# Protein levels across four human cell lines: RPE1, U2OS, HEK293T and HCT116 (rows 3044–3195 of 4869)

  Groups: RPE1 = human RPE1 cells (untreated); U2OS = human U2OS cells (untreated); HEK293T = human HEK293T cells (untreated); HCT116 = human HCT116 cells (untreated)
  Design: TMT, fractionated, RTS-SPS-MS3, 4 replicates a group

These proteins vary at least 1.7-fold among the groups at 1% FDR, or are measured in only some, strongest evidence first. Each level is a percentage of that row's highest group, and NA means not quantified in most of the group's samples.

| symbol | accession | protein | RPE1 | U2OS | HEK293T | HCT116 |
| --- | --- | --- | --- | --- | --- | --- |
| HSPA1L | P34931 | Heat shock 70 kDa protein 1-like | 100 | 79 | 64 | 41 |
| KIF18A | Q8NI77 | Kinesin-like protein KIF18A | 42 | 58 | 47 | 100 |
| SEC24A | O95486 | Protein transport protein Sec24A | 100 | 48 | 65 | 72 |
| MAPK8 | P45983 | Mitogen-activated protein kinase 8 | 46 | 100 | 51 | 71 |
| CACTIN | Q8WUQ7 | Splicing factor Cactin | 53 | 50 | 76 | 100 |
| ACTR6 | Q9GZN1 | Actin-related protein 6 | 44 | 45 | 100 | 79 |
| TMEM98 | Q9Y2Y6 | Transmembrane protein 98 | 43 | 100 | 41 | 42 |
| BBS2 | Q9BXC9 | BBSome complex member BBS2 | 48 | 46 | 100 | 46 |
| SMAP2 | Q8WU79 | Stromal membrane-associated protein 2 | 83 | 66 | 100 | 38 |
| UBE2Z | Q9H832 | Ubiquitin-conjugating enzyme E2 Z | 79 | 93 | 45 | 100 |
| TJP1 | Q07157 | Tight junction protein 1 | 89 | 93 | 47 | 100 |
| INTS11 | Q5TA45 | Integrator complex subunit 11 | 47 | 66 | 71 | 100 |
| SMC4 | Q9NTJ3 | Structural maintenance of chromosomes protein 4 | 88 | 100 | 100 | 51 |
| WDR36 | Q8NI36 | WD repeat-containing protein 36 | 49 | 62 | 75 | 100 |
| ATE1 | O95260 | Arginyl-tRNA--protein transferase 1 | 91 | 73 | 50 | 100 |
| CNNM2 | Q9H8M5 | Metal transporter CNNM2 | 45 | 86 | 88 | 100 |
| IFT20 | Q8IY31 | Intraflagellar transport protein 20 homolog | 100 | 44 | 81 | 54 |
| NUFIP1 | Q9UHK0 | FMR1-interacting protein NUFIP1 | 48 | 44 | 95 | 100 |
| PREPL | Q4J6C6 | Prolyl endopeptidase-like | 68 | 64 | 100 | 50 |
| TPD52L1 | Q16890 | Tumor protein D53 | 85 | 37 | 57 | 100 |
| RASA2 | Q15283 | Ras GTPase-activating protein 2 | 100 | 51 | 46 | 43 |
| CC2D1B | Q5T0F9 | Coiled-coil and C2 domain-containing protein 1B | 100 | 45 | 56 | 49 |
| ANXA11 | P50995 | Annexin A11 | 100 | 81 | 40 | 65 |
| ARHGAP17 | Q68EM7 | Rho GTPase-activating protein 17 | 100 | 51 | 75 | 48 |
| RUFY1 | Q96T51 | RUN and FYVE domain-containing protein 1 | 84 | 44 | 100 | 83 |
| DHODH | Q02127 | Dihydroorotate dehydrogenase (quinone), mitochondrial | 43 | 51 | 60 | 100 |
| CENPB | P07199 | Major centromere autoantigen B | 100 | 68 | 66 | 45 |
| COMMD10 | Q9Y6G5 | COMM domain-containing protein 10 | 80 | 100 | 50 | 51 |
| PAAT | Q9H8K7 | ATPase PAAT | 100 | 47 | 64 | 86 |
| PARS2 | Q7L3T8 | Probable proline--tRNA ligase, mitochondrial | 44 | 72 | 89 | 100 |
| SESTD1 | Q86VW0 | SEC14 domain and spectrin repeat-containing protein 1 | 100 | 83 | 94 | 47 |
| PPCS | Q9HAB8 | Phosphopantothenate--cysteine ligase | 90 | 100 | 48 | 95 |
| CNIH4 | Q9P003 | Protein cornichon homolog 4 | 55 | 62 | 100 | 40 |
| SNAP29 | O95721 | Synaptosomal-associated protein 29 | 54 | 100 | 90 | 47 |
| SMC2 | O95347 | Structural maintenance of chromosomes protein 2 | 85 | 100 | 97 | 49 |
| KAT2A | Q92830 | Histone acetyltransferase KAT2A | 100 | 46 | 87 | 57 |
| CHID1 | Q9BWS9 | Chitinase domain-containing protein 1 | 50 | 62 | 100 | 53 |
| SAFB2 | Q14151 | Scaffold attachment factor B2 | 67 | 73 | 100 | 49 |
| NCOA7 | Q8NI08 | Nuclear receptor coactivator 7 | 100 | 63 | 61 | 37 |
| KLC1 | Q07866 | Kinesin light chain 1 | 100 | 48 | 49 | 59 |
| RNASEH2B | Q5TBB1 | Ribonuclease H2 subunit B | 64 | 49 | 100 | 51 |
| RCL1 | Q9Y2P8 | RNA 3'-terminal phosphate cyclase-like protein | 40 | 61 | 76 | 100 |
| TICRR | Q7Z2Z1 | Treslin | 42 | 58 | 100 | 87 |
| ZMYM4 | Q5VZL5 | Zinc finger MYM-type protein 4 | 50 | 61 | 100 | 69 |
| PRPF38B | Q5VTL8 | Pre-mRNA-splicing factor 38B | 47 | 52 | 100 | 77 |
| DCAF16 | Q9NXF7 | DDB1- and CUL4-associated factor 16 | 63 | 46 | 100 | 70 |
| DIS3L2 | Q8IYB7 | DIS3-like exonuclease 2 | 83 | 73 | 50 | 100 |
| FAR1 | Q8WVX9 | Fatty acyl-CoA reductase 1 | 49 | 65 | 100 | 88 |
| USP9X | Q93008 | Ubiquitin carboxyl-terminal hydrolase 9X | 90 | 92 | 100 | 51 |
| WDR75 | Q8IWA0 | WD repeat-containing protein 75 | 47 | 74 | 80 | 100 |
| DIAPH1 | O60610 | Protein diaphanous homolog 1 | 71 | 50 | 70 | 100 |
| RMDN1 | Q96DB5 | Regulator of microtubule dynamics protein 1 | 51 | 81 | 49 | 100 |
| STAG2 | Q8N3U4 | Cohesin subunit SA-2 | 54 | 47 | 100 | 73 |
| SH3GLB2 | Q9NR46 | Endophilin-B2 | 100 | 48 | 38 | 57 |
| ZMYND11 | Q15326 | Zinc finger MYND domain-containing protein 11 | 100 | 51 | 49 | 66 |
| PPP1CB | P62140 | Serine/threonine-protein phosphatase PP1-beta catalytic subunit | 100 | 74 | 40 | 61 |
| NKIRAS1 | Q9NYS0 | NF-kappa-B inhibitor-interacting Ras-like protein 1 | 100 | 48 | 44 | 77 |
| RRP15 | Q9Y3B9 | RRP15-like protein | 50 | 55 | 100 | 98 |
| MAP2K7 | O14733 | Dual specificity mitogen-activated protein kinase kinase 7 | 47 | 49 | 100 | 88 |
| SLC25A24 | Q6NUK1 | Mitochondrial adenyl nucleotide antiporter SLC25A24 | 100 | 60 | 58 | 46 |
| POLA1 | P09884 | DNA polymerase alpha catalytic subunit | 50 | 47 | 100 | 60 |
| CDIPT | O14735 | CDP-diacylglycerol--inositol 3-phosphatidyltransferase | 87 | 43 | 100 | 65 |
| GALNS | P34059 | N-acetylgalactosamine-6-sulfatase | 58 | 100 | 45 | 60 |
| WASHC4 | Q2M389 | WASH complex subunit 4 | 100 | 75 | 67 | 48 |
| SGO1 | Q5FBB7 | Shugoshin 1 | 42 | 60 | 100 | 58 |
| CBX8 | Q9HC52 | Chromobox protein homolog 8 | 46 | 66 | 72 | 100 |
| CHAC2 | Q8WUX2 | Glutathione-specific gamma-glutamylcyclotransferase 2 | 49 | 90 | 100 | 64 |
| TRIM44 | Q96DX7 | Tripartite motif-containing protein 44 | 100 | 81 | 38 | 48 |
| PRR14L | Q5THK1 | Protein PRR14L | 49 | 61 | 100 | 79 |
| PAIP1 | Q9H074 | Polyadenylate-binding protein-interacting protein 1 | 72 | 100 | 49 | 84 |
| GTPBP3 | Q969Y2 | 5-taurinomethyluridine-[tRNA] synthase subunit GTPB3, mitochondrial | 41 | 37 | 100 | 70 |
| GRK6 | P43250 | G protein-coupled receptor kinase 6 | 47 | 50 | 100 | 44 |
| ZRANB3 | Q5FWF4 | DNA annealing helicase and endonuclease ZRANB3 | 70 | 38 | 88 | 100 |
| PSMC6 | P62333 | 26S proteasome regulatory subunit 10B | 69 | 100 | 57 | 51 |
| TMEM43 | Q9BTV4 | Transmembrane protein 43 | 100 | 100 | 58 | 52 |
| HNRNPH3 | P31942 | Heterogeneous nuclear ribonucleoprotein H3 | 86 | 100 | 66 | 48 |
| ZBTB21 | Q9ULJ3 | Zinc finger and BTB domain-containing protein 21 | 52 | 52 | 90 | 100 |
| ZC3H7B | Q9UGR2 | Zinc finger CCCH domain-containing protein 7B | 100 | 63 | 49 | 58 |
| DNAJC8 | O75937 | DnaJ homolog subfamily C member 8 | 47 | 56 | 100 | 56 |
| UBE2E2 | Q96LR5 | Ubiquitin-conjugating enzyme E2 E2 | 43 | 100 | 82 | 66 |
| AARSD1 | Q9BTE6 | Alanyl-tRNA editing protein Aarsd1 | 75 | 89 | 50 | 100 |
| GNPTAB | Q3T906 | N-acetylglucosamine-1-phosphotransferase subunits alpha/beta | 100 | 49 | 42 | 65 |
| HYPK | Q9NX55 | Huntingtin-interacting protein K | 62 | 43 | 99 | 100 |
| SUMO2 | P61956 | Small ubiquitin-related modifier 2 | 47 | 55 | 100 | 99 |
| KYAT1 | Q16773 | Kynurenine--oxoglutarate transaminase 1 | 98 | 100 | 95 | 45 |
| TBCC | Q15814 | Tubulin-specific chaperone C | 89 | 100 | 46 | 56 |
| BAZ1A | Q9NRL2 | Bromodomain adjacent to zinc finger domain protein 1A | 50 | 47 | 100 | 74 |
| RNF121 | Q9H920 | E3 ubiquitin ligase RNF121 | 100 | 93 | 67 | 38 |
| PIGO | Q8TEQ8 | GPI ethanolamine phosphate transferase 3, catalytic subunit | 87 | 100 | 65 | 48 |
| PFKFB2 | O60825 | 6-phosphofructo-2-kinase/fructose-2,6-bisphosphatase 2 | 46 | 100 | 89 | 78 |
| TRAPPC9 | Q96Q05 | Trafficking protein particle complex subunit 9 | 73 | 45 | 66 | 100 |
| KDM1B | Q8NB78 | Lysine-specific histone demethylase 2 | 49 | 55 | 100 | 78 |
| MAX | P61244 | Protein max | 43 | 66 | 100 | 63 |
| LETM1 | O95202 | Mitochondrial proton/calcium exchanger protein | 70 | 51 | 91 | 100 |
| PPWD1 | Q96BP3 | Peptidylprolyl isomerase domain and WD repeat-containing protein 1 | 48 | 91 | 100 | 89 |
| FBL | P22087 | rRNA 2'-O-methyltransferase fibrillarin | 46 | 65 | 87 | 100 |
| CIZ1 | Q9ULV3 | Cip1-interacting zinc finger protein | 69 | 40 | 100 | 59 |
| RECQL5 | O94762 | ATP-dependent DNA helicase Q5 | 48 | 68 | 98 | 100 |
| SMARCD1 | Q96GM5 | SWI/SNF-related matrix-associated actin-dependent regulator of chromatin subfamily D member 1 | 65 | 72 | 100 | 51 |
| ADARB1 | P78563 | Double-stranded RNA-specific editase 1 | 66 | 43 | 100 | 73 |
| IMPA1 | P29218 | Inositol monophosphatase 1 | 59 | 86 | 52 | 100 |
| INTS2 | Q9H0H0 | Integrator complex subunit 2 | 48 | 58 | 83 | 100 |
| ATP2B1 | P20020 | Plasma membrane calcium-transporting ATPase 1 | 100 | 52 | 54 | 66 |
| KIF20A | O95235 | Kinesin-like protein KIF20A | 100 | 63 | 49 | 60 |
| ZNHIT6 | Q9NWK9 | Box C/D snoRNA protein 1 | 48 | 56 | 100 | 73 |
| TMEM192 | Q8IY95 | Transmembrane protein 192 | 92 | 44 | 100 | 51 |
| PANK2 | Q9BZ23 | Pantothenate kinase 2, mitochondrial | 41 | 100 | 85 | 91 |
| UTP4 | Q969X6 | U3 small nucleolar RNA-associated protein 4 homolog | 50 | 78 | 73 | 100 |
| PDE4DIP | Q5VU43 | Myomegalin | 100 | 53 | 82 | 49 |
| PPM1A | P35813 | Protein phosphatase 1A | 57 | 100 | 48 | 44 |
| RSBN1 | Q5VWQ0 | Lysine-specific demethylase 9 | 49 | 100 | 88 | 91 |
| MTMR6 | Q9Y217 | Phosphatidylinositol-3,5-bisphosphate 3-phosphatase MTMR6 | 100 | 62 | 51 | 46 |
| GYS1 | P13807 | Glycogen [starch] synthase, muscle | 97 | 52 | 93 | 100 |
| LIMK1 | P53667 | LIM domain kinase 1 | 100 | 87 | 38 | 78 |
| RHOT2 | Q8IXI1 | Mitochondrial Rho GTPase 2 | 100 | 86 | 61 | 46 |
| CCDC86 | Q9H6F5 | Coiled-coil domain-containing protein 86 | 51 | 62 | 82 | 100 |
| NAA15 | Q9BXJ9 | N-alpha-acetyltransferase 15, NatA auxiliary subunit | 68 | 52 | 95 | 100 |
| UFD1 | Q92890 | Ubiquitin recognition factor in ER-associated degradation protein 1 | 74 | 100 | 51 | 85 |
| DDX10 | Q13206 | Probable ATP-dependent RNA helicase DDX10 | 45 | 74 | 70 | 100 |
| CPD | O75976 | Carboxypeptidase D | 72 | 51 | 79 | 100 |
| CARHSP1 | Q9Y2V2 | Calcium-regulated heat-stable protein 1 | 73 | 100 | 53 | 45 |
| DNAJC7 | Q99615 | DnaJ homolog subfamily C member 7 | 50 | 68 | 100 | 67 |
| HSP90AA1 | P07900 | Heat shock protein HSP 90-alpha | 47 | 48 | 48 | 100 |
| CTBS | Q01459 | Di-N-acetylchitobiase | 100 | 60 | 41 | 91 |
| SLC35F2 | Q8IXU6 | Solute carrier family 35 member F2 | 41 | 89 | 61 | 100 |
| MBIP | Q9NS73 | MAP3K12-binding inhibitory protein 1 | 52 | 45 | 100 | 60 |
| PATJ | Q8NI35 | InaD-like protein | 65 | 41 | 80 | 100 |
| DDX52 | Q9Y2R4 | Probable ATP-dependent RNA helicase DDX52 | 48 | 70 | 74 | 100 |
| ZHX3 | Q9H4I2 | Zinc fingers and homeoboxes protein 3 | 100 | 77 | 72 | 40 |
| NDST2 | P52849 | Bifunctional heparan sulfate N-deacetylase/N-sulfotransferase 2 | 100 | 67 | 83 | 41 |
| MCMBP | Q9BTE3 | Mini-chromosome maintenance complex-binding protein | 54 | 44 | 68 | 100 |
| CD276 | Q5ZPR3 | CD276 antigen | 100 | 84 | 45 | 46 |
| GNL3L | Q9NVN8 | Guanine nucleotide-binding protein-like 3-like protein | 56 | 49 | 100 | 97 |
| PEPD | P12955 | Xaa-Pro dipeptidase | 54 | 100 | 83 | 50 |
| NARS1 | O43776 | Asparagine--tRNA ligase, cytoplasmic | 78 | 74 | 50 | 100 |
| E2F4 | Q16254 | Transcription factor E2F4 | 55 | 43 | 64 | 100 |
| XYLT2 | Q9H1B5 | Xylosyltransferase 2 | 100 | 43 | 50 | 70 |
| MTHFSD | Q2M296 | Methenyltetrahydrofolate synthase domain-containing protein | 70 | 100 | 48 | 50 |
| NDUFA13 | Q9P0J0 | NADH dehydrogenase [ubiquinone] 1 alpha subcomplex subunit 13 | 74 | 42 | 100 | 83 |
| SYNGR2 | O43760 | Synaptogyrin-2 | 42 | 60 | 61 | 100 |
| WDR55 | Q9H6Y2 | WD repeat-containing protein 55 | 62 | 91 | 41 | 100 |
| RRP1B | Q14684 | Ribosomal RNA processing protein 1 homolog B | 46 | 47 | 100 | 77 |
| PKNOX1 | P55347 | Homeobox protein PKNOX1 | 43 | 56 | 100 | 49 |
| ATAD2 | Q6PL18 | ATPase family AAA domain-containing protein 2 | 59 | 100 | 51 | 80 |
| GNL2 | Q13823 | Nucleolar GTP-binding protein 2 | 61 | 44 | 69 | 100 |
| KBTBD6 | Q86V97 | Kelch repeat and BTB domain-containing protein 6 | 50 | 44 | 100 | 84 |
| PRAF2 | O60831 | PRA1 family protein 2 | 96 | 100 | 69 | 39 |
| FCSK | Q8N0W3 | L-fucose kinase | 89 | 47 | 74 | 100 |
| GIPC1 | O14908 | PDZ domain-containing protein GIPC1 | 100 | 52 | 43 | 37 |
| CETN3 | O15182 | Centrin-3 | 47 | 47 | 63 | 100 |
| ZNF451 | Q9Y4E5 | E3 SUMO-protein ligase ZNF451 | 46 | 78 | 53 | 100 |
| PARP9 | Q8IXQ6 | Protein mono-ADP-ribosyltransferase PARP9 | 81 | 100 | 41 | 56 |